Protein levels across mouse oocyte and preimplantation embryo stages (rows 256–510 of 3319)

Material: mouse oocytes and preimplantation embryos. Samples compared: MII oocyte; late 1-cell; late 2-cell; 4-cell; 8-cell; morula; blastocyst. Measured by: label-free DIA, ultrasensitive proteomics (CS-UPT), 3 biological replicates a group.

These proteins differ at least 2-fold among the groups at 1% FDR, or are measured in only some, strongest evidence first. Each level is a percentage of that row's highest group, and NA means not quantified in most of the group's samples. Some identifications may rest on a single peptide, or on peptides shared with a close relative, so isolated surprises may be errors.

symbol,accession,name,MII oocyte,late 1-cell,late 2-cell,4-cell,8-cell,morula,blastocyst
Ptbp3,Q8BHD7,Polypyrimidine tract-binding protein 3,11,14,13,16,33,53,100
Chd4,Q6PDQ2,Chromodomain-helicase-DNA-binding protein 4,43,38,17,16,46,48,100
Hnrnpd,Q60668,Heterogeneous nuclear ribonucleoprotein D0,18,16,20,22,32,45,100
Rpl26,P61255,Large ribosomal subunit protein uL24,30,28,20,24,39,75,100
Rps14,P62264,Small ribosomal subunit protein uS11,24,24,16,16,33,58,100
Phc2,Q9QWH1,Polyhomeotic-like protein 2,90,100,46,41,21,15,7
Rnf114,Q9ET26,E3 ubiquitin-protein ligase RNF114,100,94,79,66,52,42,11
Ccndbp1,Q3TVC7,Cyclin-D1-binding protein 1,100,41,40,7,7,3,10
Fhip1a,Q505K2,FHF complex subunit HOOK-interacting protein 1A,98,99,99,100,92,82,18
Lsm12,Q9D0R8,Protein LSM12,12,16,20,21,50,76,100
Lamp2,P17047,Lysosome-associated membrane glycoprotein 2,15,12,20,33,52,100,78
Rpl10a,P53026,Large ribosomal subunit protein uL1,27,24,17,19,34,59,100
Gzf1,Q4VBD9,GDNF-inducible zinc finger protein 1,9,9,100,57,NA,NA,2
Polr3c,Q9D483,DNA-directed RNA polymerase III subunit RPC3,4,NA,26,NA,50,69,100
Rps25,P62852,Small ribosomal subunit protein eS25,31,27,21,25,44,73,100
Zfp91,Q62511,E3 ubiquitin-protein ligase ZFP91,13,13,6,13,25,34,100
Fbxo15,Q9QZN0,F-box only protein 15,NA,NA,12,28,80,100,82
Rpl32,P62911,Large ribosomal subunit protein eL32,25,20,16,14,34,43,100
Zfp57,Q8C6P8,Zinc finger protein 57,75,72,100,93,74,56,18
Srsf5,O35326,Serine/arginine-rich splicing factor 5,12,12,22,31,38,55,100
Rpl13a,P19253,Large ribosomal subunit protein uL13,23,19,15,16,36,55,100
Agr3,Q8R3W7,Anterior gradient protein 3,80,100,71,61,26,11,10
Got1,P05201,"Aspartate aminotransferase, cytoplasmic",17,19,19,21,19,24,100
Plrg1,Q922V4,Pleiotropic regulator 1,17,13,20,27,47,41,100
Plat,P11214,Tissue-type plasminogen activator,100,52,41,27,22,15,10
H3c1/H3c2,P68433,Histone H3.1,11,19,19,23,43,58,100
Ankrd17,Q99NH0,Ankyrin repeat domain-containing protein 17,58,100,23,18,15,22,54
Suz12,Q80U70,Polycomb protein Suz12,14,21,28,25,47,54,100
Gyg1,Q9R062,Glycogenin-1,69,82,97,100,66,81,14
Polr1f,Q78WZ7,DNA-directed RNA polymerase I subunit RPA43,13,17,15,21,31,44,100
Ncl,P09405,Nucleolin,20,17,21,26,34,56,100
Klhdc4,Q921I2,Kelch domain-containing protein 4,7,14,20,26,37,56,100
Tcof1,O08784,Treacle protein,15,20,24,28,34,38,100
Nol9,Q3TZX8,Polynucleotide 5'-hydroxyl-kinase NOL9,11,13,13,15,35,40,100
Tacc3,Q9JJ11,Transforming acidic coiled-coil-containing protein 3,90,98,100,94,59,57,21
Nol11,Q8BJW5,Nucleolar protein 11,NA,NA,8,15,33,53,100
Igf2r,Q07113,Cation-independent mannose-6-phosphate receptor,28,26,22,31,64,100,99
Ddx55,Q6ZPL9,ATP-dependent RNA helicase DDX55,4,NA,NA,NA,23,55,100
C2cd5,Q7TPS5,C2 domain-containing protein 5,90,100,73,62,49,36,18
Psmf1,Q8BHL8,Proteasome inhibitor PI31 subunit,79,100,80,90,61,54,13
Snw1,Q9CSN1,SNW domain-containing protein 1,14,12,27,28,39,49,100
Bysl,O54825,Bystin,6,NA,12,20,46,65,100
Hnrnpf,Q9Z2X1,Heterogeneous nuclear ribonucleoprotein F,26,24,19,22,33,46,100
Tjp2,Q9Z0U1,Tight junction protein 2,13,12,18,15,16,18,100
Anp32e,P97822,Acidic leucine-rich nuclear phosphoprotein 32 family member E,16,14,23,36,45,54,100
Anp32a,O35381,Acidic leucine-rich nuclear phosphoprotein 32 family member A,19,19,20,23,24,38,100
Snx1,Q9WV80,Sorting nexin-1,6,3,NA,7,11,23,100
H1-0,P10922,Histone H1.0,9,51,43,40,38,43,100
Hyou1,Q9JKR6,Hypoxia up-regulated protein 1,98,100,84,75,34,25,27
Pnkp,Q9JLV6,Bifunctional polynucleotide phosphatase/kinase,12,14,13,12,21,28,100
Impdh2,P24547,Inosine-5'-monophosphate dehydrogenase 2,22,23,27,29,63,100,73
Rpl15,Q9CZM2,Large ribosomal subunit protein eL15,26,23,16,17,37,54,100
Rdh11,Q9QYF1,Retinol dehydrogenase 11,100,91,63,61,39,29,19
Rpl28,P41105,Large ribosomal subunit protein eL28,25,22,17,18,37,54,100
Rps5,P97461,Small ribosomal subunit protein uS7,30,28,21,22,38,70,100
Lamc2,Q61092,Laminin subunit gamma-2,100,40,5,NA,NA,NA,9
Gga2,Q6P5E6,ADP-ribosylation factor-binding protein GGA2,21,19,14,17,19,35,100
Kit,P05532,Mast/stem cell growth factor receptor Kit,100,90,71,62,41,33,20
Rpl30,P62889,Large ribosomal subunit protein eL30,24,17,13,13,32,46,100
Sf1,Q64213,Splicing factor 1,17,16,27,32,39,60,100
Mrto4,Q9D0I8,mRNA turnover protein 4 homolog,8,NA,11,17,50,59,100
Gsto1,O09131,Glutathione S-transferase omega-1,18,14,15,17,20,37,100
Tes,P47226,Testin,11,14,15,15,21,28,100
Smarca5,Q91ZW3,SWI/SNF-related matrix-associated actin-dependent regulator of chromatin subfamily A member 5,25,22,16,19,51,63,100
Oosp1,Q925U0,Oocyte-secreted protein 1,100,54,44,34,20,19,5
Hmga2,P52927,High mobility group protein HMGI-C,16,15,16,15,19,32,100
Sbno1,Q689Z5,Protein strawberry notch homolog 1,4,NA,64,88,90,76,100
Rpl5,P47962,Large ribosomal subunit protein uL18,28,24,21,21,34,70,100
Psap,Q61207,Prosaposin,25,14,16,19,25,31,100
Rack1,P68040,Small ribosomal subunit protein RACK1,30,24,17,24,36,65,100
Wdr77,Q99J09,Methylosome protein WDR77,17,13,27,47,62,84,100
Snrnp70,Q62376,U1 small nuclear ribonucleoprotein 70 kDa,26,22,23,22,39,51,100
Meak7,Q8K0P3,MTOR-associated protein MEAK7,85,100,95,99,66,54,14
Srsf9,Q9D0B0,Serine/arginine-rich splicing factor 9,21,20,17,17,38,60,100
Ddah1,Q9CWS0,"N(G),N(G)-dimethylarginine dimethylaminohydrolase 1",19,20,20,19,26,39,100
Ncapd2,Q8K2Z4,Condensin complex subunit 1,12,13,34,48,62,57,100
Hjurp,Q6PG16,Holliday junction recognition protein,100,53,19,23,11,13,40
Tiparp,Q8C1B2,Protein mono-ADP-ribosyltransferase TIPARP,84,54,100,67,18,8,9
Larp4,Q8BWW4,La-related protein 4,21,24,21,33,67,100,94
Abhd12,Q99LR1,Lysophosphatidylserine lipase ABHD12,100,91,75,71,41,23,24
Dcaf11,Q91VU6,DDB1- and CUL4-associated factor 11,100,91,76,63,57,44,22
Hnrnpk,P61979,Heterogeneous nuclear ribonucleoprotein K,27,28,25,30,36,57,100
Fam83g,Q5SWY7,Protein FAM83G,100,92,50,37,16,20,20
Mki67,E9PVX6,Proliferation marker protein Ki-67,15,19,32,36,43,44,100
Fus,P56959,RNA-binding protein FUS,25,17,20,23,31,42,100
Slc2a3,P32037,"Solute carrier family 2, facilitated glucose transporter member 3",NA,7,13,11,9,11,100
Rps2,P25444,Small ribosomal subunit protein uS5,27,24,19,20,37,58,100
Dhx9,O70133,ATP-dependent RNA helicase A,19,15,20,23,40,46,100
Rpl12,P35979,Large ribosomal subunit protein uL11,23,24,18,19,36,56,100
Mat2a,Q3THS6,S-adenosylmethionine synthase isoform type-2,22,23,32,48,72,100,79
F11r,O88792,Junctional adhesion molecule A,NA,NA,NA,6,30,52,100
Esf1,Q3V1V3,ESF1 homolog,NA,4,25,38,62,56,100
Calr,P14211,Calreticulin,100,88,78,78,27,22,23
Aen,Q9CZI9,Apoptosis-enhancing nuclease,NA,NA,5,7,34,59,100
Pwp2,Q8BU03,Periodic tryptophan protein 2 homolog,12,9,11,20,51,71,100
Polr2a,P08775,DNA-directed RNA polymerase II subunit RPB1,17,19,21,22,31,42,100
Tbc1d15,Q9CXF4,TBC1 domain family member 15,69,78,91,100,79,69,24
Rbm14,Q8C2Q3,RNA-binding protein 14,18,20,18,16,32,43,100
Spag1,Q80ZX8,Sperm-associated antigen 1,82,97,100,86,67,56,21
Rrp15,Q9CYX7,RRP15-like protein,12,10,23,21,50,91,100
Esrrb,Q61539,Steroid hormone receptor ERR2,3,NA,NA,NA,76,100,84
Fbp2,P70695,"Fructose-1,6-bisphosphatase isozyme 2",23,26,26,28,29,39,100
Hdac1,O09106,Histone deacetylase 1,22,20,23,32,57,83,100
Rpl23,P62830,Large ribosomal subunit protein uL14,25,20,17,18,35,57,100
Rps27,Q6ZWU9,Small ribosomal subunit protein eS27,28,25,22,20,34,57,100
Rplp0,P14869,Large ribosomal subunit protein uL10,25,19,16,18,38,60,100
Dclk2,Q6PGN3,Serine/threonine-protein kinase DCLK2,66,94,100,90,62,43,21
Nsun2,Q1HFZ0,RNA cytosine C(5)-methyltransferase NSUN2,25,26,24,29,45,58,100
Zyx,Q62523,Zyxin,8,20,18,13,12,16,100
Hmgb3,O54879,High mobility group protein B3,20,22,41,51,69,69,100
Skp1,Q9WTX5,S-phase kinase-associated protein 1,100,79,89,93,43,61,14
Med17,Q8VCD5,Mediator of RNA polymerase II transcription subunit 17,53,26,14,13,53,59,100
Dnajc2,P54103,DnaJ homolog subfamily C member 2,20,17,18,19,37,54,100
Rnf123,Q5XPI3,E3 ubiquitin-protein ligase RNF123,86,100,56,52,39,39,14
Hnrnpc,Q9Z204,Heterogeneous nuclear ribonucleoproteins C1/C2,22,18,17,18,43,55,100
Rpl4,Q9D8E6,Large ribosomal subunit protein uL4,26,23,19,18,37,53,100
Hnrnpl,Q8R081,Heterogeneous nuclear ribonucleoprotein L,18,18,18,23,34,53,100
Fyco1,Q8VDC1,FYVE and coiled-coil domain-containing protein 1,59,76,100,90,73,53,19
Gm2a,Q60648,Ganglioside GM2 activator,NA,NA,2,10,22,38,100
Rpl34,Q9D1R9,Large ribosomal subunit protein eL34,25,25,17,18,35,51,100
Hook1,Q8BIL5,Protein Hook homolog 1,92,97,100,97,82,70,22
Hsp90b1,P08113,Endoplasmin,86,96,92,100,47,38,21
Sde2,Q8K1J5,Splicing regulator SDE2,12,12,23,28,40,45,100
Rangap1,P46061,Ran GTPase-activating protein 1,20,22,25,29,45,58,100
Heatr3,Q8BQM4,HEAT repeat-containing protein 3,12,14,14,17,43,64,100
Mtrex,Q9CZU3,Exosome RNA helicase MTR4,20,20,24,28,50,61,100
Timd2,Q8R183,T-cell immunoglobulin and mucin domain-containing protein 2,NA,NA,7,14,42,100,80
Sel1l,Q9Z2G6,Protein sel-1 homolog 1,100,92,74,61,40,22,21
Timm17b,Q9Z0V7,Mitochondrial import inner membrane translocase subunit Tim17-B,12,12,9,NA,10,25,100
Rpl14,Q9CR57,Large ribosomal subunit protein eL14,28,28,18,20,39,56,100
Txndc5,Q91W90,Thioredoxin domain-containing protein 5,100,89,95,73,40,28,20
Sgpp1,Q9JI99,Sphingosine-1-phosphate phosphatase 1,NA,NA,8,8,28,51,100
Sil1,Q9EPK6,Nucleotide exchange factor SIL1,100,92,87,83,42,35,17
Nub1,P54729,NEDD8 ultimate buster 1,36,26,29,40,70,100,85
Rrbp1,Q99PL5,Ribosome-binding protein 1,17,20,26,30,37,41,100
Os9,Q8K2C7,Protein OS-9,99,100,67,59,30,14,16
Amt,Q8CFA2,"Aminomethyltransferase, mitochondrial",9,12,14,11,37,56,100
Bclaf1,Q8K019,Bcl-2-associated transcription factor 1,17,19,32,47,61,75,100
Erich5,Q8K0S2,Glutamate-rich protein 5,48,62,100,69,42,26,9
Rps11,P62281,Small ribosomal subunit protein uS17,27,26,19,21,39,64,100
Ehd1,Q9WVK4,EH domain-containing protein 1,21,20,20,20,29,42,100
Rps15,P62843,Small ribosomal subunit protein uS19,30,25,19,18,32,66,100
Rrm2b,Q6PEE3,Ribonucleoside-diphosphate reductase subunit M2 B,80,79,90,100,68,64,16
Nol10,Q5RJG1,Nucleolar protein 10,28,25,18,19,48,63,100
Rpl3,P27659,Large ribosomal subunit protein uL3,29,26,19,20,40,57,100
Rpl18a,P62717,Large ribosomal subunit protein eL20,26,23,19,21,36,53,100
Pdia4,P08003,Protein disulfide-isomerase A4,98,100,87,78,33,24,26
G6pdx,Q00612,Glucose-6-phosphate 1-dehydrogenase X,84,87,98,100,88,91,24
Rpl8,P62918,Large ribosomal subunit protein uL2,27,28,19,18,34,49,100
Nopchap1,Q9CX66,NOP protein chaperone 1,48,100,67,65,25,25,15
Usp19,Q3UJD6,Ubiquitin carboxyl-terminal hydrolase 19,100,94,40,35,26,25,35
Igf2bp3,Q9CPN8,Insulin-like growth factor 2 mRNA-binding protein 3,100,86,31,26,24,23,44
Ptpn2,Q06180,Tyrosine-protein phosphatase non-receptor type 2,20,21,27,37,74,80,100
Psrc1,Q9D0P7,Proline/serine-rich coiled-coil protein 1,69,44,11,7,10,29,100
Ipo7,Q9EPL8,Importin-7,24,22,29,34,64,83,100
Smpd1,Q04519,Sphingomyelin phosphodiesterase,14,11,11,16,16,23,100
Rpl11,Q9CXW4,Large ribosomal subunit protein uL5,28,27,20,20,36,58,100
Tp53bp1,P70399,TP53-binding protein 1,100,69,18,15,24,29,34
Tbc1d1,Q60949,TBC1 domain family member 1,95,100,85,79,65,53,23
Kifc1,Q9QWT9,Kinesin-like protein KIFC1,60,19,20,26,42,64,100
Acbd3,Q8BMP6,Golgi resident protein GCP60,100,85,91,88,60,43,23
Rps27l,Q6ZWY3,Small ribosomal subunit protein eS27-like,23,25,17,20,30,68,100
Tcl1b3,P56842,Protein TCL1B3,49,62,100,92,59,44,14
Gar1,Q9CY66,H/ACA ribonucleoprotein complex subunit 1,26,21,18,21,43,66,100
Atl1,Q8BH66,Atlastin-1,88,89,92,100,61,50,21
Syncrip,Q7TMK9,Heterogeneous nuclear ribonucleoprotein Q,32,26,23,27,61,100,97
Prpf31,Q8CCF0,U4/U6 small nuclear ribonucleoprotein Prp31,19,20,24,18,40,43,100
Rps3a,P97351,Small ribosomal subunit protein eS1,28,24,19,20,38,60,100
Amn1,B8JKV0,Protein AMN1 homolog,100,93,40,35,24,15,17
Fscn1,Q61553,Fascin,17,17,17,23,49,57,100
Ubap2,Q91VX2,Ubiquitin-associated protein 2,37,25,16,19,29,45,100
Btrc,Q3ULA2,F-box/WD repeat-containing protein 1A,34,29,16,18,32,69,100
Ddx47,Q9CWX9,Probable ATP-dependent RNA helicase DDX47,11,4,12,14,41,31,100
Tpm4,Q6IRU2,Tropomyosin alpha-4 chain,20,21,18,19,16,29,100
Vma12,Q5SYH2,Vacuolar ATPase assembly protein VMA12,87,95,100,100,65,47,22
Rpl6,P47911,Large ribosomal subunit protein eL6,25,27,19,20,38,59,100
Lig3,P97386,DNA ligase 3,20,26,16,12,37,43,100
Slc7a6os,Q7TPE5,Probable RNA polymerase II nuclear localization protein SLC7A6OS,91,100,87,81,32,25,20
Rps15a,P62245,Small ribosomal subunit protein uS8,27,21,16,17,37,58,100
Clpx,Q9JHS4,"ATP-dependent clpX-like chaperone, mitochondrial",22,24,29,40,72,100,98
Arfgap2,Q99K28,ADP-ribosylation factor GTPase-activating protein 2,18,22,24,25,38,50,100
Jmjd6,Q9ERI5,Bifunctional arginine demethylase and lysyl-hydroxylase JMJD6,18,22,31,48,59,68,100
Gabpa,Q00422,GA-binding protein alpha chain,4,NA,51,58,68,59,100
Timm23,Q9WTQ8,Mitochondrial import inner membrane translocase subunit Tim23,25,28,14,23,36,54,100
Rnaset2a/Rnaset2b,C0HKG5,Ribonuclease T2-A,1,NA,NA,NA,NA,NA,100
Xrcc1,Q60596,DNA repair protein XRCC1,33,25,16,19,33,56,100
Gtf2e1,Q9D0D5,General transcription factor IIE subunit 1,12,10,92,56,45,56,100
Rcc2,Q8BK67,Protein RCC2,31,29,27,26,32,46,100
Sfpq,Q8VIJ6,"Splicing factor, proline- and glutamine-rich",18,20,22,21,36,42,100
Lsm14a,Q8K2F8,Protein LSM14 homolog A,87,100,42,32,25,23,19
Lyar,Q08288,Cell growth-regulating nucleolar protein,9,NA,13,24,48,65,100
Poldip3,Q8BG81,Polymerase delta-interacting protein 3,NA,5,30,23,34,42,100
Tpm3,P21107,Tropomyosin alpha-3 chain,21,19,26,31,38,57,100
Rps23,P62267,Small ribosomal subunit protein uS12,32,34,21,23,47,69,100
Rpl27a,P14115,Large ribosomal subunit protein uL15,20,26,17,16,34,48,100
Aldh2,P47738,"Aldehyde dehydrogenase, mitochondrial",100,93,98,99,73,66,22
Arpc5,Q9CPW4,Actin-related protein 2/3 complex subunit 5,17,16,20,22,24,24,100
Larp4b,Q6A0A2,La-related protein 4B,98,65,17,25,46,63,100
Fbxl20,Q9CZV8,F-box/LRR-repeat protein 20,18,19,26,27,54,100,94
Snx11,Q91WL6,Sorting nexin-11,96,100,94,86,63,51,12
Slc7a2,P18581,Cationic amino acid transporter 2,52,100,99,97,39,31,11
Ctu2,Q3U308,Cytoplasmic tRNA 2-thiolation protein 2,7,8,15,17,46,81,100
Phaf1,Q922R1,Phagosome assembly factor 1,5,NA,100,NA,5,4,2
Satb1,Q60611,DNA-binding protein SATB1,31,26,11,17,21,45,100
Nmt1,O70310,Glycylpeptide N-tetradecanoyltransferase 1,29,27,23,21,28,31,100
Mbd3,Q9Z2D8,Methyl-CpG-binding domain protein 3,37,22,14,13,29,39,100
Tet2,Q4JK59,Methylcytosine dioxygenase TET2,51,100,30,15,8,10,67
Ftsj3,Q9DBE9,pre-rRNA 2'-O-ribose RNA methyltransferase FTSJ3,5,NA,13,21,64,100,91
Tbrg1,Q3UB74,Transforming growth factor beta regulator 1,NA,NA,7,15,39,45,100
Cd164l2,Q9D6W7,CD164 sialomucin-like 2 protein,100,63,68,48,39,21,8
Mea1,Q64327,Male-enhanced antigen 1,75,100,83,87,52,54,15
Dop1b,Q3UHQ6,Protein DOP1B,100,98,89,87,74,61,20
Pnn,O35691,Pinin,18,22,38,37,51,56,100
Qki,Q9QYS9,KH domain-containing RNA-binding protein QKI,NA,NA,5,NA,14,37,100
Cyb5a,P56395,Cytochrome b5,88,93,100,97,51,39,22
Pofut1,Q91ZW2,GDP-fucose protein O-fucosyltransferase 1,4,100,NA,NA,NA,NA,30
Elmod2,Q8BGF6,ELMO domain-containing protein 2,100,66,49,46,30,29,17
Papola,Q61183,Poly(A) polymerase alpha,18,5,NA,8,20,25,100
Pdcd2l,Q8C5N5,Programmed cell death protein 2-like,94,100,89,79,55,50,19
Tomm20,Q9DCC8,Mitochondrial import receptor subunit TOM20 homolog,8,13,23,32,20,100,36
Virma,A2AIV2,Protein virilizer homolog,67,51,11,21,40,42,100
Atp13a1,Q9EPE9,Endoplasmic reticulum transmembrane helix translocase,100,94,49,31,16,19,66
Map1b,P14873,Microtubule-associated protein 1B,100,91,90,82,50,28,14
Rpl13,P47963,Large ribosomal subunit protein eL13,27,25,19,20,35,55,100
Ube2g1,P62254,Ubiquitin-conjugating enzyme E2 G1,100,87,99,91,72,70,19
Cnn2,Q08093,Calponin-2,NA,NA,100,NA,17,NA,8
Lig1,P37913,DNA ligase 1,35,34,25,21,23,24,100
Rgs10,Q9CQE5,Regulator of G-protein signaling 10,100,86,86,76,57,41,17
Adi1,Q99JT9,Acireductone dioxygenase,10,4,19,27,36,43,100
Hnrnph1,O35737,Heterogeneous nuclear ribonucleoprotein H,24,23,22,23,36,42,100
Usp15,Q8R5H1,Ubiquitin carboxyl-terminal hydrolase 15,100,84,69,67,56,47,24
Ngdn,Q9DB96,Neuroguidin,NA,NA,8,20,37,70,100
Zmpste24,Q80W54,CAAX prenyl protease 1 homolog,NA,NA,9,11,44,71,100
Nceh1,Q8BLF1,Neutral cholesterol ester hydrolase 1,90,85,89,100,63,45,24
Mrps7,Q80X85,Small ribosomal subunit protein uS7m,14,18,18,20,30,29,100
Kif22,Q3V300,Kinesin-like protein KIF22,15,13,28,52,89,96,100
Eif4e3,Q9DBB5,Eukaryotic translation initiation factor 4E type 3,100,91,97,100,79,72,22
Plpbp,Q9Z2Y8,Pyridoxal phosphate homeostasis protein,17,15,22,34,65,71,100
Arhgap12,Q8C0D4,Rho GTPase-activating protein 12,98,100,99,87,67,51,25
Tusc3,Q8BTV1,Dolichyl-diphosphooligosaccharide--protein glycosyltransferase subunit TUSC3,100,81,89,86,54,36,21
Sox15,P43267,Transcription factor SOX-15,NA,NA,NA,NA,55,100,8
Ms4a1,P19437,B-lymphocyte antigen CD20,100,82,80,78,51,39,14
Luc7l,Q9CYI4,Putative RNA-binding protein Luc7-like 1,22,19,21,26,34,49,100
Atg5,Q99J83,Autophagy protein 5,89,80,96,100,80,73,26
Nosip,Q9D6T0,Nitric oxide synthase-interacting protein,10,NA,22,27,23,55,100
Pdia5,Q921X9,Protein disulfide-isomerase A5,100,79,39,29,24,32,97
Raly,Q64012,RNA-binding protein Raly,29,24,19,20,28,39,100
Rpl10l,P86048,Large ribosomal subunit protein uL16-like,29,22,21,20,39,58,100
Eps8,Q08509,Epidermal growth factor receptor kinase substrate 8,100,99,88,76,56,43,22
Krr1,Q8BGA5,KRR1 small subunit processome component homolog,NA,NA,16,19,47,62,100
Rpl21,O09167,Large ribosomal subunit protein eL21,26,26,20,20,36,50,100
Kars1,Q99MN1,Lysine--tRNA ligase,32,29,39,49,66,87,100
Baz1b,Q9Z277,Tyrosine-protein kinase BAZ1B,34,37,16,19,45,45,100
Ranbp2,Q9ERU9,E3 SUMO-protein ligase RanBP2,21,22,24,28,50,53,100
Lactb2,Q99KR3,Endoribonuclease LACTB2,8,10,8,14,25,27,100